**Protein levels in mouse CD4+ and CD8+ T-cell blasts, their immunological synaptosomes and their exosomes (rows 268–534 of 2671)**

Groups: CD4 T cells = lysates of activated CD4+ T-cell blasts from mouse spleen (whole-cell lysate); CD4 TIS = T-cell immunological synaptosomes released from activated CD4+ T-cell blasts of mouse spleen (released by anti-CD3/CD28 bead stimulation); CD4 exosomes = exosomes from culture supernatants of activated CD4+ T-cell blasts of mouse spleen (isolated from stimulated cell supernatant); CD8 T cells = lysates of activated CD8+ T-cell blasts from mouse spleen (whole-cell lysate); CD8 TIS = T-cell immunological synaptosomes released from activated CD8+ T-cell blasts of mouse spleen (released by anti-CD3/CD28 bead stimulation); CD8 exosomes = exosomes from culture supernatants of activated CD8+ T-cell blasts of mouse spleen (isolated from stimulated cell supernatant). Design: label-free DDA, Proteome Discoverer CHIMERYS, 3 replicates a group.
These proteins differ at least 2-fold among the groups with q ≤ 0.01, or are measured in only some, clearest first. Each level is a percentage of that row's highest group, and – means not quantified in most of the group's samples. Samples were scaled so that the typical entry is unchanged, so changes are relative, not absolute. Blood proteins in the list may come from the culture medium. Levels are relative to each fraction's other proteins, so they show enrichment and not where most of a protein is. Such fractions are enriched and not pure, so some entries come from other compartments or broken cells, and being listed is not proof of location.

| gene name | protein | CD4 T cells | CD4 TIS | CD4 exosomes | CD8 T cells | CD8 TIS | CD8 exosomes |
| --- | --- | --- | --- | --- | --- | --- | --- |
| Plxnb2 | Plexin-B2 | 2 | 53 | 100 | 3 | 73 | 33 |
| Sema4d | Semaphorin-4D | 4 | 37 | 22 | 4 | 100 | 21 |
| Csrp1 | Cysteine and glycine-rich protein 1 | 8 | 100 | 28 | 6 | 81 | 2 |
| Ccny | Cyclin-Y | 3 | 100 | 12 | 3 | 58 | 32 |
| Hcls1 | Hematopoietic lineage cell-specific protein | 5 | 100 | 32 | 5 | 93 | 5 |
| Gimap3 | GTPase IMAP family member 3 | 1 | 100 | 64 | 3 | 62 | 20 |
| Eeig1 | Early estrogen-induced gene 1 protein | 5 | 100 | 47 | 2 | 36 | 7 |
| Klhl6 | Kelch-like protein 6 | 2 | 3 | 100 | 1 | 20 | 24 |
| Ldlr | Low-density lipoprotein receptor | 3 | 28 | 44 | 2 | 89 | 100 |
| Jak1 | Tyrosine-protein kinase JAK1 | 5 | 100 | 36 | 3 | 90 | 11 |
| Itga4 | Integrin alpha-4 | 3 | 100 | 54 | 3 | 49 | 71 |
| Dhx29 | ATP-dependent RNA helicase DHX29 | 51 | – | <1 | 100 | 9 | 61 |
| Parp1 | Poly [ADP-ribose] polymerase 1 | 100 | <1 | 4 | 81 | 1 | 31 |
| Rap1b | Ras-related protein Rap-1b | 3 | 82 | 90 | 3 | 100 | 45 |
| Ascc3 | Activating signal cointegrator 1 complex subunit 3 | 2 | 6 | 100 | 1 | 30 | 8 |
| Entpd1 | Ectonucleoside triphosphate diphosphohydrolase 1 | 3 | 37 | 66 | 1 | 62 | 100 |
| Cd244 | Natural killer cell receptor 2B4 | <1 | 10 | 100 | 4 | 74 | 32 |
| Ctcf | Transcriptional repressor CTCF | 97 | <1 | 4 | 100 | 5 | 5 |
| Atp1b3 | Sodium/potassium-transporting ATPase subunit beta-3 | 5 | 71 | 100 | 4 | 85 | 87 |
| Irgm2 | Immunity-related GTPase family M protein 2 | 2 | 59 | 78 | 4 | 100 | 11 |
| Ndufb5 | NADH dehydrogenase [ubiquinone] 1 beta subcomplex subunit 5, mitochondrial | 100 | 66 | <1 | 68 | 2 | – |
| Smpdl3b | Acid sphingomyelinase-like phosphodiesterase 3b | 2 | 3 | 24 | 2 | 14 | 100 |
| Fyb1 | FYN-binding protein 1 | 7 | 100 | 5 | 2 | 64 | 7 |
| Slc1a5 | Neutral amino acid transporter B(0) | 1 | 40 | 27 | 2 | 26 | 100 |
| Dnajb6 | DnaJ homolog subfamily B member 6 | 2 | 8 | 100 | 3 | 41 | 11 |
| Dld | Dihydrolipoyl dehydrogenase, mitochondrial | 100 | 4 | 2 | 92 | 46 | 2 |
| Alcam | CD166 antigen | 2 | 24 | 86 | 2 | 100 | 49 |
| Snrnp40 | U5 small nuclear ribonucleoprotein 40 kDa protein | 89 | 12 | 1 | 100 | 4 | 33 |
| Rbm5 | RNA-binding protein 5 | <1 | 8 | 71 | <1 | 100 | 10 |
| Esyt2 | Extended synaptotagmin-2 | 6 | 69 | 99 | 5 | 100 | 29 |
| Slc2a3 | Solute carrier family 2, facilitated glucose transporter member 3 | 2 | 88 | 36 | 4 | 70 | 100 |
| Vps4a | Vacuolar protein sorting-associated protein 4A | 4 | 24 | 100 | 4 | 30 | 29 |
| Idh3a | Isocitrate dehydrogenase [NAD] subunit alpha, mitochondrial | 89 | 3 | – | 100 | 9 | 2 |
| Rplp1 | Large ribosomal subunit protein P1 | 84 | 1 | 1 | 100 | <1 | 26 |
| Racgap1 | Rac GTPase-activating protein 1 | 6 | 62 | 44 | 4 | 100 | 44 |
| Dock11 | Dedicator of cytokinesis protein 11 | 6 | 100 | 47 | 5 | 91 | 20 |
| Eif1 | Eukaryotic translation initiation factor 1 | 82 | 10 | – | 100 | <1 | 12 |
| Usp39 | Ubiquitin carboxyl-terminal hydrolase 39 | 100 | 8 | 1 | 94 | – | 13 |
| Dlg1 | Disks large homolog 1 | 3 | 100 | 30 | 4 | 49 | 66 |
| Il1rap | Interleukin-1 receptor accessory protein | 3 | 100 | 47 | 3 | 62 | 26 |
| Slc25a11 | Mitochondrial 2-oxoglutarate/malate carrier protein | 100 | 16 | 1 | 85 | 9 | 6 |
| Thy1 | Thy-1 membrane glycoprotein | 2 | 72 | 33 | 4 | 36 | 100 |
| Dicer1 | Endoribonuclease Dicer | 1 | 23 | 100 | 2 | 59 | 15 |
| Cpne3 | Copine-3 | 5 | 34 | 100 | 6 | 47 | 85 |
| U2af2 | Splicing factor U2AF 65 kDa subunit | 100 | 2 | <1 | 94 | 27 | 40 |
| Acsl4 | Long-chain-fatty-acid--CoA ligase 4 | 7 | 100 | 68 | 7 | 80 | 50 |
| Flot2 | Flotillin-2 | 2 | 24 | 100 | 2 | 61 | 44 |
| Cd3e | T-cell surface glycoprotein CD3 epsilon chain | 3 | 100 | 37 | 3 | 45 | 46 |
| Hras | GTPase HRas | 3 | 100 | 39 | 3 | 49 | 66 |
| Clic1 | Chloride intracellular channel protein 1 | 4 | 75 | 91 | 5 | 100 | 39 |
| Rps28 | Small ribosomal subunit protein eS28 | 100 | – | – | 86 | <1 | 30 |
| Ezh2 | Histone-lysine N-methyltransferase EZH2 | 60 | 29 | <1 | 77 | – | 100 |
| Lsp1 | Lymphocyte-specific protein 1 | 9 | 100 | 17 | 6 | 45 | 7 |
| Pstpip1 | Proline-serine-threonine phosphatase-interacting protein 1 | 5 | 38 | 100 | 10 | 90 | 70 |
| Lck | Proto-oncogene tyrosine-protein kinase LCK | 5 | 78 | 34 | 5 | 100 | 70 |
| Notch1 | Neurogenic locus notch homolog protein 1 | 5 | 23 | 100 | 7 | 31 | 30 |
| Neu3 | Sialidase-3 | 2 | 39 | 93 | 2 | 22 | 100 |
| Cdc42 | Cell division control protein 42 homolog | 3 | 36 | 84 | 3 | 100 | 25 |
| Ptp4a2 | Protein tyrosine phosphatase type IVA 2 | 3 | 100 | 34 | 4 | 75 | 72 |
| Polr2e | DNA-directed RNA polymerases I, II, and III subunit RPABC1 | 1 | 6 | 100 | <1 | 16 | <1 |
| Cep55 | Centrosomal protein of 55 kDa | 4 | 26 | 100 | 3 | 29 | 22 |
| Notch2 | Neurogenic locus notch homolog protein 2 | 2 | 50 | 100 | 2 | 30 | 33 |
| Ttc5 | Tetratricopeptide repeat protein 5 | 54 | <1 | – | 51 | 1 | 100 |
| Rab8a | Ras-related protein Rab-8A | 7 | 88 | 79 | 5 | 100 | 49 |
| Impdh1 | Inosine-5'-monophosphate dehydrogenase 1 | 97 | 28 | 3 | 100 | 42 | 56 |
| Igf2r | Cation-independent mannose-6-phosphate receptor | 2 | 40 | 61 | 4 | 100 | 29 |
| Tnfaip8 | Tumor necrosis factor alpha-induced protein 8 | 12 | 93 | 2 | 8 | 100 | 36 |
| Ubap2l | Ubiquitin-associated protein 2-like | 63 | 11 | 1 | 100 | 1 | 12 |
| Treml2 | Trem-like transcript 2 protein | <1 | 12 | 100 | – | 20 | 5 |
| Osgep | tRNA N6-adenosine threonylcarbamoyltransferase | 6 | 9 | 100 | 6 | 6 | 2 |
| Atp8b2 | Phospholipid-transporting ATPase ID | – | 45 | 36 | 2 | 100 | 10 |
| Ube2v1 | Ubiquitin-conjugating enzyme E2 variant 1 | 1 | 7 | 100 | <1 | 14 | 25 |
| Actc1 | Actin, alpha cardiac muscle 1 | 35 | 63 | <1 | 38 | 4 | 100 |
| Maff | Transcription factor MafF | 2 | 38 | 49 | 2 | 100 | 8 |
| Inpp4b | Type II inositol 3,4-bisphosphate 4-phosphatase | 50 | 100 | 3 | 31 | 7 | 20 |
| Serinc1 | Serine incorporator 1 | <1 | 10 | 100 | – | 25 | 16 |
| Nhp2 | H/ACA ribonucleoprotein complex subunit 2 | 100 | 3 | – | 74 | <1 | 9 |
| Cd69 | Early activation antigen CD69 | 3 | 7 | 87 | 4 | 22 | 100 |
| Kras | GTPase KRas | 2 | 100 | 74 | 2 | 98 | 18 |
| Itgb7 | Integrin beta-7 | 8 | 49 | 29 | 4 | 100 | 17 |
| Coro7 | Coronin-7 | 8 | 100 | 7 | 5 | 38 | 13 |
| Htra4 | Serine protease HTRA4 | – | 17 | 7 | 2 | 1 | 100 |
| Abce1 | ATP-binding cassette sub-family E member 1 | 4 | 2 | <1 | 5 | 1 | 100 |
| Anxa7 | Annexin A7 | 5 | 14 | 90 | 7 | 23 | 100 |
| Def6 | Differentially expressed in FDCP 6 | 5 | 100 | 28 | 7 | 70 | 19 |
| Sri | Sorcin | 7 | 24 | 100 | 5 | 25 | 29 |
| Sltm | SAFB-like transcription modulator | 2 | 5 | 100 | 2 | 30 | 4 |
| Dstn | Destrin | 2 | 85 | 14 | 3 | 100 | 42 |
| Cope | Coatomer subunit epsilon | 90 | 13 | – | 100 | <1 | 100 |
| Vapb | Vesicle-associated membrane protein-associated protein B | 7 | 100 | 89 | 8 | 91 | 58 |
| Prdx2 | Peroxiredoxin-2 | 3 | 11 | 100 | 2 | 31 | 8 |
| Mcm5 | DNA replication licensing factor MCM5 | 100 | 25 | 4 | 88 | 16 | 23 |
| Ppp1ca | Serine/threonine-protein phosphatase PP1-alpha catalytic subunit | 6 | 87 | 61 | 7 | 100 | 20 |
| Limd2 | LIM domain-containing protein 2 | 8 | 73 | 41 | 4 | 100 | 2 |
| Scrib | Protein scribble homolog | 2 | 100 | 13 | 2 | 22 | 11 |
| Llgl1 | Lethal(2) giant larvae protein homolog 1 | – | 100 | 14 | 2 | 37 | 7 |
| Kpna6 | Importin subunit alpha-7 | 2 | 20 | 100 | 2 | 85 | 5 |
| Snrpe | Small nuclear ribonucleoprotein E | 82 | 2 | 2 | 100 | <1 | 52 |
| Vamp8 | Vesicle-associated membrane protein 8 | 7 | 65 | 100 | 2 | 66 | 68 |
| Gnb1 | Guanine nucleotide-binding protein G(I)/G(S)/G(T) subunit beta-1 | 3 | 83 | 45 | 4 | 45 | 100 |
| Mndal | Myeloid cell nuclear differentiation antigen-like protein | 100 | 1 | 87 | 75 | – | 5 |
| Erbin | Erbin | 5 | 100 | 53 | 6 | 78 | 53 |
| Sbno1 | Protein strawberry notch homolog 1 | 44 | 100 | <1 | 43 | 5 | 85 |
| Tra2a | Transformer-2 protein homolog alpha | 56 | – | 5 | 51 | 2 | 100 |
| Gna11 | Guanine nucleotide-binding protein subunit alpha-11 | 3 | 77 | 59 | – | 100 | 41 |
| Helz | Probable helicase with zinc finger domain | – | – | 100 | <1 | – | 36 |
| Mtmr1 | Phosphatidylinositol-3-phosphate phosphatase MTMR1 | 3 | 31 | 75 | 3 | 100 | 6 |
| Hvcn1 | Voltage-gated hydrogen channel 1 | 2 | 50 | 95 | – | 100 | 52 |
| Capn7 | Calpain-7 | 2 | 3 | 3 | 2 | 2 | 100 |
| Itk | Tyrosine-protein kinase ITK/TSK | 7 | 100 | 32 | 7 | 95 | 9 |
| Gys1 | Glycogen [starch] synthase, muscle | 17 | 3 | 1 | 17 | <1 | 100 |
| Mapk14 | Mitogen-activated protein kinase 14 | 2 | 38 | 82 | 2 | 100 | 7 |
| Dock8 | Dedicator of cytokinesis protein 8 | 8 | 100 | 18 | 7 | 56 | 22 |
| Tnfsf11 | Tumor necrosis factor ligand superfamily member 11 | 3 | 3 | 100 | – | 6 | 9 |
| Dnmt1 | DNA (cytosine-5)-methyltransferase 1 | 100 | 4 | 25 | 76 | 16 | 21 |
| Rab10 | Ras-related protein Rab-10 | 7 | 100 | 73 | 8 | 87 | 66 |
| Nsd3 | Histone-lysine N-methyltransferase NSD3 | 100 | – | 1 | 42 | – | – |
| Jaml | Junctional adhesion molecule-like | 4 | 64 | 100 | 4 | 74 | 68 |
| Tsr1 | Pre-rRNA-processing protein TSR1 homolog | 63 | 11 | 2 | 100 | – | 65 |
| B2m | Beta-2-microglobulin | 5 | 50 | 51 | 7 | 100 | 35 |
| Emg1 | Ribosomal RNA small subunit methyltransferase NEP1 | 93 | 23 | 2 | 100 | 3 | 8 |
| Bspry | B box and SPRY domain-containing protein | 4 | 35 | 100 | 3 | 60 | 2 |
| Thrap3 | Thyroid hormone receptor-associated protein 3 | 100 | 8 | 51 | 82 | 3 | 4 |
| Actn4 | Alpha-actinin-4 | 11 | 100 | 21 | 10 | 58 | 30 |
| H2-D1 | H-2 class I histocompatibility antigen, D-B alpha chain | 5 | 100 | 44 | 6 | 62 | 70 |
| Rab11b | Ras-related protein Rab-11B | 12 | 72 | 100 | 10 | 92 | 58 |
| Timm8b | Mitochondrial import inner membrane translocase subunit Tim8 B | – | – | 51 | <1 | 100 | – |
| Btla | B- and T-lymphocyte attenuator | 1 | 100 | 23 | – | 12 | 4 |
| Yipf3 | Protein YIPF3 | – | 29 | 93 | <1 | 100 | 22 |
| Gpc1 | Glypican-1 | 2 | 45 | 82 | 3 | 100 | 14 |
| Serinc3 | Serine incorporator 3 | 2 | 64 | 27 | 3 | 13 | 100 |
| Twf1 | Twinfilin-1 | 5 | 100 | 29 | 9 | 46 | 46 |
| Cobll1 | Cordon-bleu protein-like 1 | 4 | 86 | 96 | 6 | 100 | 29 |
| Sytl2 | Synaptotagmin-like protein 2 | 5 | 53 | 62 | 4 | 100 | 7 |
| Ubac2 | Ubiquitin-associated domain-containing protein 2 | 2 | 5 | 100 | 2 | 13 | 25 |
| Ddx21 | Nucleolar RNA helicase 2 | 94 | 7 | 40 | 100 | 25 | 31 |
| Rif1 | Telomere-associated protein RIF1 | 39 | 48 | 3 | 34 | 100 | 17 |
| H1-2 | Histone H1.2 | 100 | 8 | 98 | 67 | 9 | 10 |
| Arpc2 | Actin-related protein 2/3 complex subunit 2 | 10 | 100 | 26 | 10 | 50 | 31 |
| Kit | Mast/stem cell growth factor receptor Kit | 5 | 61 | 52 | 5 | 100 | 15 |
| Mkrn2 | E3 ubiquitin-protein ligase makorin-2 | 100 | 2 | – | 70 | – | – |
| Pck2 | Phosphoenolpyruvate carboxykinase [GTP], mitochondrial | 64 | 3 | <1 | 100 | <1 | – |
| Fubp1 | Far upstream element-binding protein 1 | 100 | 2 | 25 | 79 | 7 | 19 |
| H1-4 | Histone H1.4 | 100 | 7 | 47 | 79 | 2 | 8 |
| Cmtm6 | CKLF-like MARVEL transmembrane domain-containing protein 6 | 3 | 100 | 81 | 2 | 43 | 81 |
| Ifnar2 | Interferon alpha/beta receptor 2 | 2 | 61 | 43 | 3 | 100 | 19 |
| Tubb6 | Tubulin beta-6 chain | 63 | – | 27 | 100 | 1 | 60 |
| Aida | Axin interactor, dorsalization-associated protein | 6 | 69 | 72 | 4 | 100 | 23 |
| Rpl32 | Large ribosomal subunit protein eL32 | 2 | 20 | 80 | 3 | 100 | 21 |
| Ncapg2 | Condensin-2 complex subunit G2 | 100 | – | 1 | 91 | <1 | 12 |
| Gng5 | Guanine nucleotide-binding protein G(I)/G(S)/G(O) subunit gamma-5 | 3 | 7 | 100 | 2 | 76 | 4 |
| Rac1 | Ras-related C3 botulinum toxin substrate 1 | 10 | 100 | 78 | 9 | 84 | 69 |
| Ecpas | Proteasome adapter and scaffold protein ECM29 | 16 | 4 | 100 | 32 | <1 | 9 |
| Slc12a4 | Solute carrier family 12 member 4 | – | 22 | 100 | 2 | 65 | 30 |
| Tbc1d17 | TBC1 domain family member 17 | 2 | – | – | 2 | 2 | 100 |
| Adk | Adenosine kinase | 100 | 17 | 3 | 75 | 1 | 24 |
| Klrk1 | NKG2-D type II integral membrane protein | 2 | – | 12 | – | 100 | 35 |
| Degs1 | Sphingolipid delta(4)-desaturase DES1 | 86 | <1 | – | 100 | 2 | 43 |
| Cfl1 | Cofilin-1 | 6 | 100 | 49 | 6 | 84 | 34 |
| Rhoa | Transforming protein RhoA | 5 | 42 | 100 | 5 | 52 | 30 |
| Rab22a | Ras-related protein Rab-22A | 4 | 89 | 100 | – | 88 | 82 |
| Ddx24 | ATP-dependent RNA helicase DDX24 | 100 | 18 | 12 | 96 | <1 | 39 |
| Rac2 | Ras-related C3 botulinum toxin substrate 2 | 6 | 55 | 67 | 6 | 100 | 21 |
| Rnf40 | E3 ubiquitin-protein ligase BRE1B | 13 | 2 | 100 | 8 | 12 | 2 |
| Il10rb | Interleukin-10 receptor subunit beta | 7 | 64 | 87 | 6 | 100 | 13 |
| Tbc1d10b | TBC1 domain family member 10B | 3 | 51 | 4 | 2 | 100 | 19 |
| Mink1 | Misshapen-like kinase 1 | 2 | 62 | 100 | 2 | 14 | 68 |
| H4c1 | Histone H4 | 100 | 9 | 87 | 90 | 7 | 39 |
| Nmt1 | Glycylpeptide N-tetradecanoyltransferase 1 | 89 | 3 | 23 | 100 | 13 | 50 |
| Ikbke | Inhibitor of nuclear factor kappa-B kinase subunit epsilon | 10 | 9 | 2 | 34 | 2 | 100 |
| Ppme1 | Protein phosphatase methylesterase 1 | 100 | 22 | 1 | 89 | 3 | 39 |
| Anxa2 | Annexin A2 | 9 | 39 | 100 | 12 | 49 | 100 |
| Acot9 | Acyl-coenzyme A thioesterase 9, mitochondrial | 18 | 1 | 100 | 17 | 98 | 25 |
| Epb41 | Protein 4.1 | 3 | 48 | 80 | 2 | 100 | 41 |
| Cdk17 | Cyclin-dependent kinase 17 | 5 | 100 | 26 | 5 | 32 | 9 |
| Tax1bp1 | Tax1-binding protein 1 homolog | 4 | 48 | 100 | 4 | 50 | – |
| Tnfrsf9 | Tumor necrosis factor receptor superfamily member 9 | 2 | 2 | 100 | 3 | 25 | 55 |
| Iigp1 | Interferon-inducible GTPase 1 | 5 | 63 | 97 | 7 | 100 | 62 |
| Wdr1 | WD repeat-containing protein 1 | 6 | 89 | 57 | 7 | 100 | 30 |
| Rbm14 | RNA-binding protein 14 | 100 | 5 | 6 | 89 | 11 | 4 |
| Kif14 | Kinesin-like protein KIF14 | 1 | 3 | 94 | 2 | 10 | 100 |
| H1-3 | Histone H1.3 | 39 | – | 100 | 23 | – | 2 |
| Slc7a1 | High affinity cationic amino acid transporter 1 | 2 | 15 | 78 | 3 | 97 | 100 |
| Atp5mf | ATP synthase F(0) complex subunit f, mitochondrial | 100 | 10 | <1 | 80 | – | 14 |
| Srsf7 | Serine/arginine-rich splicing factor 7 | 27 | 6 | 100 | 27 | 8 | 25 |
| Ostf1 | Osteoclast-stimulating factor 1 | 3 | 12 | 100 | 6 | 60 | 10 |
| Arfgef2 | Brefeldin A-inhibited guanine nucleotide-exchange protein 2 | 3 | – | 100 | 4 | 20 | 4 |
| Slc31a1 | High affinity copper uptake protein 1 | 1 | 68 | 28 | 2 | 28 | 100 |
| P2rx7 | P2X purinoceptor 7 | 5 | 100 | 38 | 8 | 17 | 11 |
| Chmp1a | Charged multivesicular body protein 1a | 1 | 26 | 100 | – | 61 | 16 |
| Golph3 | Golgi phosphoprotein 3 | 78 | – | 2 | 79 | 2 | 100 |
| Glb1 | Beta-galactosidase | 11 | 53 | 100 | 6 | 60 | 16 |
| Tgfb1 | Transforming growth factor beta-1 proprotein | 2 | 100 | 67 | 3 | 21 | 99 |
| L1cam | Neural cell adhesion molecule L1 | 3 | 100 | 11 | 1 | 2 | 5 |
| Rheb | GTP-binding protein Rheb | 4 | 62 | 92 | 4 | 100 | 39 |
| Skic3 | Superkiller complex protein 3 | 72 | 8 | 2 | 100 | 3 | 9 |
| Hist2h2aa1 | Histone H2A type 2-A | 36 | 2 | 100 | 41 | 9 | 13 |
| Myo1c | Unconventional myosin-Ic | 9 | 95 | 100 | 6 | 78 | 63 |
| Cdc123 | Translation initiation factor eIF2 assembly protein | 5 | 12 | 1 | 3 | – | 100 |
| Rbbp4 | Histone-binding protein RBBP4 | 100 | 4 | 12 | 91 | 8 | 35 |
| Lrrc59 | Leucine-rich repeat-containing protein 59 | 88 | 12 | 8 | 100 | 17 | 13 |
| Srm | Spermidine synthase | 67 | 33 | 2 | 76 | 5 | 100 |
| Nup54 | Nuclear pore complex protein Nup54 | 100 | – | <1 | 99 | 3 | 10 |
| Mcm4 | DNA replication licensing factor MCM4 | 100 | 8 | 15 | 85 | 14 | 23 |
| Cops2 | COP9 signalosome complex subunit 2 | 83 | 26 | 4 | 88 | 2 | 100 |
| Cnn2 | Calponin-2 | 5 | 60 | 25 | 6 | 100 | 5 |
| QNG1 | Queuosine 5'-phosphate N-glycosylase/hydrolase | 4 | 17 | 83 | 3 | 100 | 9 |
| Ncl | Nucleolin | 99 | 6 | 36 | 100 | 21 | 20 |
| Rad21 | Double-strand-break repair protein rad21 homolog | 100 | – | <1 | 79 | 1 | – |
| Pitpnm1 | Membrane-associated phosphatidylinositol transfer protein 1 | 3 | 24 | 65 | 2 | 100 | 4 |
| Atp5f1b | ATP synthase F(1) complex catalytic subunit beta, mitochondrial | 100 | 17 | 4 | 88 | 5 | 8 |
| Nop58 | Nucleolar protein 58 | 98 | 5 | 34 | 100 | 19 | 29 |
| Ddx20 | Probable ATP-dependent RNA helicase DDX20 | 58 | 14 | – | 100 | 2 | 21 |
| Rasal3 | RAS protein activator like-3 | 8 | 72 | 32 | 6 | 100 | 15 |
| Fmnl1 | Formin-like protein 1 | 6 | 62 | 27 | 6 | 100 | 20 |
| Ndfip1 | NEDD4 family-interacting protein 1 | – | 15 | 100 | 3 | 40 | 41 |
| H3c1 | Histone H3.1 | 31 | 6 | 100 | 24 | 12 | 13 |
| Uchl5 | Ubiquitin carboxyl-terminal hydrolase isozyme L5 | 100 | 15 | 3 | 100 | 4 | 36 |
| Vti1b | Vesicle transport through interaction with t-SNAREs homolog 1B | 5 | 16 | 100 | 4 | 87 | 7 |
| Pkn2 | Serine/threonine-protein kinase N2 | 4 | 100 | 16 | 3 | 26 | 17 |
| Hnrnpa2b1 | Heterogeneous nuclear ribonucleoproteins A2/B1 | 100 | 9 | 36 | 88 | 22 | 20 |
| Adam10 | Disintegrin and metalloproteinase domain-containing protein 10 | 5 | 67 | 100 | 4 | 37 | 52 |
| Anxa5 | Annexin A5 | 10 | 26 | 100 | 5 | 20 | 49 |
| Copg1 | Coatomer subunit gamma-1 | 10 | 27 | 4 | 12 | 3 | 100 |
| Srbd1 | S1 RNA-binding domain-containing protein 1 | 3 | 18 | 100 | 3 | 51 | 3 |
| Stoml2 | Stomatin-like protein 2, mitochondrial | 72 | – | – | 100 | – | 5 |
| H2bc9 | Histone H2B type 1-H | 100 | 9 | 44 | 79 | 4 | 43 |
| Lbr | Delta(14)-sterol reductase LBR | 100 | 10 | 29 | 75 | 18 | 8 |
| Mbd2 | Methyl-CpG-binding domain protein 2 | 90 | – | 2 | 100 | 1 | 27 |
| Lpcat3 | Lysophospholipid acyltransferase 5 | 27 | 2 | 100 | 28 | 53 | 10 |
| Lypla2 | Acyl-protein thioesterase 2 | 5 | 26 | 100 | 4 | 41 | 12 |
| Adissp | Adipose-secreted signaling protein | – | 100 | – | 77 | 2 | – |
| Rap1a | Ras-related protein Rap-1A | 2 | 100 | 5 | 2 | 8 | 62 |
| Ppan | Suppressor of SWI4 1 homolog | 82 | – | 3 | 100 | – | 11 |
| Nudt16l1 | Tudor-interacting repair regulator protein | 100 | 14 | 2 | 81 | 24 | 50 |
| Dennd2d | DENN domain-containing protein 2D | 5 | 95 | 52 | 7 | 100 | 32 |
| Traf5 | TNF receptor-associated factor 5 | 3 | 100 | – | 6 | – | 28 |
| Ptpn1 | Tyrosine-protein phosphatase non-receptor type 1 | 100 | 41 | 6 | 84 | 29 | 19 |
| Gstp1 | Glutathione S-transferase P 1 | 100 | 98 | 3 | 94 | 69 | 88 |
| H2-Q8 | H-2 class I histocompatibility antigen, Q8 alpha chain | 5 | 100 | 24 | 8 | 32 | 87 |
| Sacm1l | Phosphatidylinositol-3-phosphatase SAC1 | 4 | 12 | 100 | 4 | 42 | 10 |
| Gpr55 | G-protein coupled receptor 55 | 22 | <1 | 45 | 16 | 100 | 16 |
| Zdhhc20 | Palmitoyltransferase ZDHHC20 | 8 | 40 | 90 | 3 | 100 | 72 |
| Arpc3 | Actin-related protein 2/3 complex subunit 3 | 7 | 72 | 39 | 7 | 100 | 24 |
| Npc2 | NPC intracellular cholesterol transporter 2 | 21 | 19 | 100 | 10 | 37 | 5 |
| Tnfrsf8 | Tumor necrosis factor receptor superfamily member 8 | 2 | 1 | 16 | <1 | 6 | 100 |
| Nsdhl | Sterol-4-alpha-carboxylate 3-dehydrogenase, decarboxylating | 2 | 21 | 19 | 2 | 4 | 100 |
| Mphosph10 | U3 small nucleolar ribonucleoprotein protein MPP10 | 90 | 11 | 2 | 100 | 4 | – |
| Kbtbd11 | Kelch repeat and BTB domain-containing protein 11 | 97 | 100 | 13 | 23 | 30 | 4 |
| Commd3 | COMM domain-containing protein 3 | 7 | 61 | 38 | 6 | 100 | 8 |
| Adss2 | Adenylosuccinate synthetase isozyme 2 | 4 | 3 | 71 | 4 | 100 | 4 |
| Rbm3 | RNA-binding protein 3 | 100 | – | – | 70 | – | 3 |
| Tle3 | Transducin-like enhancer protein 3 | 7 | 11 | 100 | 10 | 4 | 45 |
| Arf5 | ADP-ribosylation factor 5 | 6 | 40 | 96 | 4 | 100 | 17 |
| Myo1f | Unconventional myosin-If | 2 | 18 | 9 | 8 | 100 | 34 |
| Tmem43 | Transmembrane protein 43 | 5 | 22 | 3 | 4 | – | 100 |
| Celf2 | CUGBP Elav-like family member 2 | 71 | 1 | 14 | 78 | – | 100 |
| Nme1 | Nucleoside diphosphate kinase A | 6 | 28 | 6 | 7 | 1 | 100 |
| Mcm7 | DNA replication licensing factor MCM7 | 100 | 6 | 8 | 80 | 20 | 18 |
| Tnfrsf4 | Tumor necrosis factor receptor superfamily member 4 | 2 | 100 | 87 | <1 | 12 | 48 |
| Lig1 | DNA ligase 1 | 100 | 4 | – | 85 | 24 | 9 |
| Efhd2 | EF-hand domain-containing protein D2 | 8 | 84 | 35 | 17 | 100 | 17 |
| Hic2 | Hypermethylated in cancer 2 protein | – | 29 | 6 | <1 | 2 | 100 |
| Wnk1 | Serine/threonine-protein kinase WNK1 | 5 | 22 | 96 | 4 | 100 | 3 |
| Rhbdf2 | Inactive rhomboid protein 2 | – | 20 | 100 | <1 | 76 | 30 |
| Pdcd10 | Programmed cell death protein 10 | 9 | 79 | 69 | 8 | 100 | 32 |
| Il2rb | Interleukin-2 receptor subunit beta | 3 | 26 | 13 | 4 | 8 | 100 |